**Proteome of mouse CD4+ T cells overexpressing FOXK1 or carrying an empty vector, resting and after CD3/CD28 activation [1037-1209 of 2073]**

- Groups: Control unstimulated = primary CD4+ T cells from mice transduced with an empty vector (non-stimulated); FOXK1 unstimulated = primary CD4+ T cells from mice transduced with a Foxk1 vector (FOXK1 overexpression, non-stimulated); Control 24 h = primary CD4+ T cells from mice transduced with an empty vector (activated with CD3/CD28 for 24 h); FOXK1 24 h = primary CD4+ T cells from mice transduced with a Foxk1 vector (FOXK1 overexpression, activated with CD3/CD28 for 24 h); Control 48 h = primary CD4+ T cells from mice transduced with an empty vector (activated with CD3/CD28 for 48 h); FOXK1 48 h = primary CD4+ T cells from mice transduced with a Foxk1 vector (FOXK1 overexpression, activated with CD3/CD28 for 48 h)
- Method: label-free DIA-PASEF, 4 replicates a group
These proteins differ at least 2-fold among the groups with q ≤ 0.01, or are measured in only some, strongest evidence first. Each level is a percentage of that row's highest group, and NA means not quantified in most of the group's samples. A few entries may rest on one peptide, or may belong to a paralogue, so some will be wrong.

| Symbol | Name | Control unstimulated | FOXK1 unstimulated | Control 24 h | FOXK1 24 h | Control 48 h | FOXK1 48 h |
| --- | --- | --- | --- | --- | --- | --- | --- |
| Tmed3 | Transmembrane emp24 domain-containing protein 3 | 46 | 45 | 70 | 74 | 88 | 100 |
| Scrn3 | Secernin-3 | 92 | 100 | 50 | 65 | 32 | NA |
| Zdhhc21 | Palmitoyltransferase ZDHHC21 | 39 | 43 | 61 | 83 | 84 | 100 |
| Cltb | Clathrin light chain B | 100 | 92 | 60 | 53 | 48 | 31 |
| Cmc2 | COX assembly mitochondrial protein 2 homolog | 100 | 94 | 43 | 51 | 47 | 44 |
| Fads2 | Acyl-CoA 6-desaturase | 60 | 100 | 36 | 44 | 45 | 69 |
| Tinf2 | TERF1-interacting nuclear factor 2 | 100 | 82 | 64 | 53 | 58 | 36 |
| Mcu | Calcium uniporter protein, mitochondrial | 49 | 52 | 79 | 78 | 92 | 100 |
| Gramd1a | Protein Aster-A | 51 | 46 | 99 | 67 | 100 | 67 |
| Hddc2 | 5'-deoxynucleotidase HDDC2 | 100 | 96 | 66 | 62 | 69 | 44 |
| Clybl | Citramalyl-CoA lyase, mitochondrial | 100 | 96 | 78 | 61 | 64 | 49 |
| Myef2 | Myelin expression factor 2 | 49 | 54 | 58 | 72 | 78 | 100 |
| H2bc21 | Histone H2B type 2-E | 47 | 100 | 36 | 17 | 23 | 11 |
| Dhrs13 | Dehydrogenase/reductase SDR family member 13 | 48 | 60 | 67 | 79 | 78 | 100 |
| Nefh | Neurofilament heavy polypeptide | 54 | 35 | 100 | 86 | 99 | 84 |
| Terf2ip | Telomeric repeat-binding factor 2-interacting protein 1 | 100 | 86 | 60 | 55 | 52 | 49 |
| Psme1 | Proteasome activator complex subunit 1 | 100 | 100 | 72 | 67 | 53 | 46 |
| Repin1 | DNA-binding protein REPIN1 | 40 | 37 | 56 | 62 | 74 | 100 |
| Trac | T-cell receptor alpha chain constant | 100 | 99 | 71 | 58 | 52 | 48 |
| Emp3 | Epithelial membrane protein 3 | 100 | 77 | 60 | 50 | 37 | 27 |
| Cfap36 | Cilia- and flagella-associated protein 36 | 76 | 100 | 44 | 56 | 57 | 66 |
| Accs | 1-aminocyclopropane-1-carboxylate synthase-like protein 1 | 100 | 50 | 60 | 39 | 27 | 23 |
| Tnfsf10 | Tumor necrosis factor ligand superfamily member 10 | NA | 28 | 81 | 84 | 100 | 74 |
| Rcc1l | RCC1-like G exchanging factor-like protein | 46 | 51 | 80 | 78 | 100 | 94 |
| Alg11 | GDP-Man:Man(3)GlcNAc(2)-PP-Dol alpha-1,2-mannosyltransferase | 33 | 40 | 65 | 86 | 87 | 100 |
| Pgm2l1 | Glucose 1,6-bisphosphate synthase | 100 | 92 | 55 | 41 | 36 | 34 |
| Fen1 | Flap endonuclease 1 | 100 | 91 | 57 | 59 | 48 | 53 |
| Rnft1 | E3 ubiquitin-protein ligase RNFT1 | 39 | 51 | 69 | 92 | 94 | 100 |
| Ssh2 | Protein phosphatase Slingshot homolog 2 | 97 | 100 | 61 | 49 | 37 | 37 |
| Gabpb2 | GA-binding protein subunit beta-2 | 84 | 100 | 59 | 61 | 48 | 41 |
| Jak2 | Tyrosine-protein kinase JAK2 | 49 | 48 | 92 | 100 | 80 | 79 |
| Agpat2 | 1-acyl-sn-glycerol-3-phosphate acyltransferase beta | 32 | 33 | 71 | 65 | 100 | 80 |
| Il4 | Interleukin-4 | NA | NA | 32 | 59 | 44 | 100 |
| Diaph2 | Protein diaphanous homolog 2 | 44 | 50 | 77 | 100 | 84 | 100 |
| Tmem33 | Transmembrane protein 33 | 40 | 40 | 85 | 80 | 100 | 82 |
| Cyba | Cytochrome b-245 light chain | 36 | 35 | 37 | 53 | 47 | 100 |
| Larp1b | La ribonucleoprotein domain family, member 1B | 42 | 51 | 65 | 100 | 67 | 96 |
| Crkl | Crk-like protein | 91 | 100 | 60 | 68 | 43 | 55 |
| Galk1 | Galactokinase | 99 | 100 | 61 | 52 | 42 | 39 |
| Minpp1 | Multiple inositol polyphosphate phosphatase 1 | 40 | 54 | 63 | 79 | 91 | 100 |
| Sfn | 14-3-3 protein sigma | 100 | 86 | 54 | 40 | 31 | 16 |
| Spdl1 | Protein Spindly | 50 | 71 | 79 | 100 | 78 | 90 |
| Myh14 | Myosin-14 | 100 | 67 | 24 | 27 | 17 | 10 |
| Lmbrd1 | Lysosomal cobalamin transport escort protein LMBD1 | 38 | 55 | 66 | 81 | 90 | 100 |
| Cox10 | Protoheme IX farnesyltransferase, mitochondrial | 39 | 44 | 92 | 79 | 100 | 93 |
| Ptcd1 | Pentatricopeptide repeat-containing protein 1, mitochondrial | 44 | 40 | 74 | 68 | 100 | 73 |
| Eif4e3 | Eukaryotic translation initiation factor 4E type 3 | 100 | 63 | 44 | 32 | 40 | 38 |
| Mrpl1 | Large ribosomal subunit protein uL1m | 51 | 48 | 77 | 68 | 100 | 84 |
| Pnpt1 | Polyribonucleotide nucleotidyltransferase 1, mitochondrial | 56 | 49 | 85 | 71 | 100 | 79 |
| Tnfaip8l1 | Tumor necrosis factor alpha-induced protein 8-like protein 1 | 100 | 90 | 48 | 45 | 40 | 50 |
| Ormdl2 | ORM1-like protein 2 | 43 | 44 | 80 | 74 | 100 | 83 |
| Triobp | TRIO and F-actin-binding protein | 44 | 51 | 59 | 79 | 72 | 100 |
| Nat2 | Arylamine N-acetyltransferase 2 | 100 | 95 | 72 | 56 | 55 | 48 |
| Psmb9 | Proteasome subunit beta | 100 | 96 | 64 | 57 | 49 | 33 |
| C2cd2l | Phospholipid transfer protein C2CD2L | 32 | 34 | 42 | 54 | 67 | 100 |
| Pkm | Pyruvate kinase PKM | 100 | 96 | 55 | 54 | 43 | 41 |
| Mlf2 | Myeloid leukemia factor 2 | 43 | 45 | 81 | 97 | 94 | 100 |
| Dohh | Deoxyhypusine hydroxylase | 46 | 47 | 83 | 100 | 93 | 95 |
| Zfp280b | Zinc finger protein 280B | 51 | 44 | 70 | 100 | 86 | 93 |
| Cic | Protein capicua homolog | 100 | 96 | 60 | 54 | 50 | 50 |
| Socs1 | Suppressor of cytokine signaling 1 | NA | NA | 38 | 49 | 80 | 100 |
| Mafk | Transcription factor MafK | 44 | 42 | 93 | 87 | 78 | 100 |
| Tnrc6a | Trinucleotide repeat-containing gene 6A protein | 44 | 51 | 60 | 81 | 84 | 100 |
| Cobll1 | Cobl-like 1 | 39 | 49 | 39 | 74 | 44 | 100 |
| Ldlr | Low-density lipoprotein receptor | 46 | 51 | 55 | 68 | 81 | 100 |
| Ptar1 | Protein prenyltransferase alpha subunit repeat containing 1 | 47 | 66 | 71 | 98 | 78 | 100 |
| Isg15 | Ubiquitin-like protein ISG15 | 96 | 100 | 66 | 59 | 44 | 37 |
| Cbx6 | Chromobox protein homolog 6 | 100 | 97 | 43 | 59 | 42 | 48 |
| Ggact | Gamma-glutamylaminecyclotransferase | 84 | 100 | 50 | 54 | 47 | 45 |
| Mogs | Mannosyl-oligosaccharide glucosidase | 47 | 47 | 87 | 78 | 100 | 77 |
| Spint2 | Kunitz-type protease inhibitor 2 | 35 | 39 | 38 | 57 | 58 | 100 |
| Susd3 | Sushi domain-containing protein 3 | 26 | 22 | 25 | 49 | 44 | 100 |
| Neu1 | Sialidase-1 | 49 | 63 | 41 | 67 | 62 | 100 |
| Capn1 | Calpain-1 catalytic subunit | 100 | 98 | 66 | 60 | 51 | 48 |
| Hip1 | Huntingtin-interacting protein 1 | 52 | 43 | 52 | 48 | 100 | 77 |
| Mrpl51 | Large ribosomal subunit protein mL51 | 47 | 47 | 66 | 77 | 100 | 94 |
| Xpa | DNA repair protein complementing XP-A cells homolog | 100 | 79 | 64 | 48 | 57 | 34 |
| Eno2 | Gamma-enolase | 79 | 100 | 48 | 48 | 33 | 38 |
| Mcur1 | Mitochondrial calcium uniporter regulator 1 | 50 | 48 | 100 | 71 | 100 | 69 |
| Ak1 | Adenylate kinase isoenzyme 1 | 36 | 37 | 65 | 73 | 100 | 92 |
| Pgap1 | GPI inositol-deacylase | 40 | 52 | 69 | 97 | 78 | 100 |
| Lgals7 | Galectin | 30 | 40 | 34 | 48 | 89 | 100 |
| Slc33a1 | Acetyl-coenzyme A transporter 1 | 50 | 48 | 72 | 71 | 91 | 100 |
| Crot | Peroxisomal carnitine O-octanoyltransferase | 100 | 86 | 65 | 46 | 59 | 45 |
| Pnpla6 | Patatin-like phospholipase domain-containing protein 6 | 36 | 44 | 56 | 62 | 85 | 100 |
| Tmco6 | Transmembrane and coiled-coil domain-containing protein 6 | 100 | 85 | 86 | 55 | 72 | 48 |
| Malsu1 | Mitochondrial assembly of ribosomal large subunit protein 1 | 43 | 50 | 84 | 74 | 100 | 55 |
| Cep128 | Centrosomal protein of 128 kDa | 100 | 100 | 43 | 48 | 41 | 45 |
| Sema4a | Semaphorin-4A | 100 | 45 | 44 | 34 | 73 | 55 |
| Traf3 | TNF receptor-associated factor 3 | 39 | 46 | 48 | 65 | 57 | 100 |
| Ccdc117 | Coiled-coil domain-containing protein 117 | 100 | 84 | 79 | 67 | 92 | 39 |
| Slc35e1 | Solute carrier family 35 member E1 | 46 | 52 | 70 | 77 | 89 | 100 |
| Fam120c | Constitutive coactivator of PPAR-gamma-like protein 2 | 49 | 79 | 40 | 71 | 56 | 100 |
| Hadhb | Trifunctional enzyme subunit beta, mitochondrial | 100 | 70 | 90 | 48 | 78 | 46 |
| Fam210a | Protein FAM210A | 48 | 56 | 88 | 82 | 100 | 88 |
| Coro1b | Coronin-1B | 93 | 100 | 57 | 58 | 43 | 50 |
| Pik3ap1 | Phosphoinositide 3-kinase adapter protein 1 | 100 | 99 | 45 | 42 | 41 | 56 |
| Eny2 | Transcription and mRNA export factor ENY2 | 100 | 85 | 91 | 79 | 70 | 38 |
| Mrpl48 | Mitochondrial ribosomal protein L48 | 49 | 48 | 73 | 70 | 100 | 86 |
| Ggta1 | N-acetyllactosaminide alpha-1,3-galactosyltransferase | 44 | 40 | 70 | 57 | 100 | 68 |
| Shq1 | Protein SHQ1 homolog | 40 | 46 | 68 | 94 | 71 | 100 |
| Tvp23b | Golgi apparatus membrane protein TVP23 homolog B | 48 | 44 | 83 | 85 | 87 | 100 |
| Slc37a1 | Glucose-6-phosphate exchanger SLC37A1 | NA | 26 | 46 | 45 | 55 | 100 |
| Cask | Peripheral plasma membrane protein CASK | NA | NA | 22 | 54 | 55 | 100 |
| Gosr1 | Golgi SNAP receptor complex member 1 | 50 | 48 | 79 | 79 | 100 | 97 |
| Cdc42se2 | CDC42 small effector protein 2 | 79 | 100 | 32 | 45 | 51 | 28 |
| Relt | Tumor necrosis factor receptor superfamily member 19L | 44 | 33 | 65 | 63 | 100 | 86 |
| Fastkd5 | FAST kinase domain-containing protein 5, mitochondrial | 37 | 41 | 66 | 69 | 91 | 100 |
| Tubal3 | Tubulin alpha chain-like 3 | 97 | 100 | 59 | 45 | 41 | 35 |
| Trim12c | Tripartite motif-containing 12C | 100 | 67 | 67 | 42 | 62 | 47 |
| Pebp1 | Phosphatidylethanolamine-binding protein 1 | 100 | 88 | 60 | 56 | 46 | 32 |
| Ptpn12 | Tyrosine-protein phosphatase non-receptor type 12 | 86 | 100 | 56 | 81 | 44 | 91 |
| Dnajb5 | DnaJ homolog subfamily B member 5 | 31 | 52 | 78 | 92 | 84 | 100 |
| Gxylt1 | Glucoside xylosyltransferase 1 | 37 | 48 | 74 | 84 | 93 | 100 |
| Shcbp1 | SHC SH2 domain-binding protein 1 | 89 | 100 | 54 | 51 | 51 | 47 |
| Dguok | Deoxyguanosine kinase, mitochondrial | 100 | 89 | 78 | 60 | 50 | 22 |
| Pacsin1 | Protein kinase C and casein kinase substrate in neurons protein 1 | 100 | 72 | 65 | 51 | 43 | 61 |
| Cd86 | T-lymphocyte activation antigen CD86 | 100 | 60 | 73 | 57 | 37 | 53 |
| Ca2 | Carbonic anhydrase 2 | NA | 36 | 70 | 100 | 41 | 76 |
| Chpf2 | Hexosyltransferase | 37 | 37 | 65 | 80 | 86 | 100 |
| Pomt1 | Protein O-mannosyl-transferase 1 | 35 | 34 | 71 | 85 | 91 | 100 |
| Mdp1 | Magnesium-dependent phosphatase 1 | 100 | 92 | 58 | 59 | 44 | 45 |
| Mroh1 | Maestro heat-like repeat-containing protein family member 1 | 93 | 100 | 63 | 44 | 45 | 29 |
| Col6a3 | Collagen, type VI, alpha 3 | 100 | 94 | 84 | 46 | 55 | 41 |
| Cep72 | Centrosomal protein of 72 kDa | 100 | 94 | 44 | 36 | 42 | 44 |
| Ppif | Peptidyl-prolyl cis-trans isomerase F, mitochondrial | 50 | 50 | 77 | 89 | 100 | 96 |
| Mboat7 | Membrane-bound acylglycerophosphatidylinositol O-acyltransferase MBOAT7 | 47 | 62 | 71 | 79 | 89 | 100 |
| Hmgb1 | High mobility group protein B1 | 100 | 99 | 59 | 56 | 49 | 49 |
| Sorbs1 | Sorbin and SH3 domain containing 1 | 100 | 98 | 35 | 50 | 54 | 54 |
| Pcif1 | mRNA (2'-O-methyladenosine-N(6)-)-methyltransferase | 100 | 96 | 53 | 53 | 40 | 56 |
| Hmgn5 | High mobility group nucleosome-binding domain-containing protein 5 | 100 | 89 | 47 | 48 | 45 | 51 |
| Atp2c1 | Calcium-transporting ATPase type 2C member 1 | 48 | 48 | 70 | 70 | 88 | 100 |
| Samsn1 | SAM domain-containing protein SAMSN-1 | 57 | 48 | 80 | 63 | 100 | 58 |
| Ivd | Isovaleryl-CoA dehydrogenase, mitochondrial | 100 | 71 | 78 | 42 | 58 | 36 |
| Snrnp35 | U11/U12 small nuclear ribonucleoprotein 35 kDa protein | 29 | 41 | 62 | 68 | 75 | 100 |
| Nfatc3 | Nuclear factor of activated T-cells c3 isoform IB-deltaXa | 95 | 100 | 49 | 50 | 49 | 49 |
| Pgk1 | Phosphoglycerate kinase 1 | 93 | 100 | 55 | 61 | 50 | 51 |
| Dnajc10 | DnaJ homolog subfamily C member 10 | 49 | 51 | 64 | 68 | 72 | 100 |
| Ubxn2b | UBX domain-containing protein 2B | 100 | 78 | 38 | 60 | 18 | 7 |
| Zfand6 | AN1-type zinc finger protein 6 | 100 | 73 | 50 | 48 | 55 | 49 |
| Appbp2 | Amyloid protein-binding protein 2 | 42 | 49 | 83 | 89 | 81 | 100 |
| Clk4 | Dual specificity protein kinase CLK4 | 21 | 54 | 35 | 53 | 57 | 100 |
| Slc23a2 | Solute carrier family 23 member 2 | 36 | 41 | 67 | 86 | 75 | 100 |
| Ganc | Glucosidase, alpha | 100 | 90 | 54 | 46 | 43 | 36 |
| Sub1 | Activated RNA polymerase II transcriptional coactivator p15 | 100 | 84 | 70 | 55 | 52 | 33 |
| Hpdl | 4-hydroxyphenylpyruvate dioxygenase-like protein | 40 | 36 | 78 | 56 | 100 | 59 |
| Pea15 | Astrocytic phosphoprotein PEA-15 | 100 | 74 | 47 | 45 | 53 | 29 |
| Aamp | Angio-associated migratory protein | 48 | 54 | 81 | 92 | 82 | 100 |
| Gins4 | DNA replication complex GINS protein SLD5 | 98 | 100 | 80 | 65 | 58 | 38 |
| Ikbke | Inhibitor of nuclear factor kappa-B kinase subunit epsilon | 100 | 90 | 63 | 57 | 48 | 54 |
| Trbv13-3 | T cell receptor beta, variable 13-3 | 100 | 85 | 56 | 62 | 30 | 35 |
| S1pr4 | Sphingosine 1-phosphate receptor 4 | 55 | 100 | 35 | 54 | 35 | 51 |
| Tpst2 | Protein-tyrosine sulfotransferase 2 | 49 | 40 | 71 | 68 | 100 | 84 |
| Ramac | RNA guanine-N7 methyltransferase activating subunit | 100 | 85 | 73 | 54 | 50 | 38 |
| Polr1f | DNA-directed RNA polymerase I subunit RPA43 | 56 | 46 | 100 | 96 | 96 | 98 |
| Hspbap1 | HSPB1-associated protein 1 | 100 | 68 | 79 | 49 | 66 | 50 |
| Ndufa3 | NADH dehydrogenase [ubiquinone] 1 alpha subcomplex subunit 3 | 100 | 75 | 80 | 51 | 53 | 21 |
| Akap13 | A kinase (PRKA) anchor protein 13 | 100 | 69 | 61 | 53 | 58 | 49 |
| Arpp19 | cAMP-regulated phosphoprotein 19 | 100 | 91 | 61 | 59 | 55 | 32 |
| Papss2 | Bifunctional 3'-phosphoadenosine 5'-phosphosulfate synthase 2 | NA | 26 | 25 | 35 | 53 | 100 |
| Mgmt | Methylated-DNA--protein-cysteine methyltransferase | 100 | 96 | 75 | 66 | 55 | 50 |
| F5 | Coagulation factor V | 51 | 42 | 100 | 76 | 85 | 62 |
| Lcp1 | Plastin-2 | 100 | 87 | 68 | 64 | 62 | 49 |
| Dapk2 | Death-associated protein kinase 2 | 100 | 96 | 39 | 29 | 34 | 39 |
| Itpk1 | Inositol-tetrakisphosphate 1-kinase | 45 | 59 | 43 | 64 | 82 | 100 |
| P2ry10 | Putative P2Y purinoceptor 10 | 78 | 100 | 54 | 34 | 57 | 44 |
| Gpr183 | G-protein coupled receptor 183 | 23 | 50 | 39 | 73 | 44 | 100 |
| Smpdl3a | Cyclic GMP-AMP phosphodiesterase SMPDL3A | 100 | 81 | 55 | 45 | 39 | 26 |
| Zcchc9 | Zinc finger CCHC domain-containing protein 9 | 49 | 55 | 84 | 82 | 92 | 100 |
| Ccdc59 | Thyroid transcription factor 1-associated protein 26 | 44 | 46 | 67 | 83 | 89 | 100 |
| Tox | Thymocyte selection-associated high mobility group box protein TOX | 75 | 100 | 46 | 47 | 35 | 31 |
| Tnip3 | TNFAIP3 interacting protein 3 | NA | NA | 48 | 25 | 100 | 33 |
| Saal1 | Protein SAAL1 | 93 | 100 | 65 | 51 | 57 | 46 |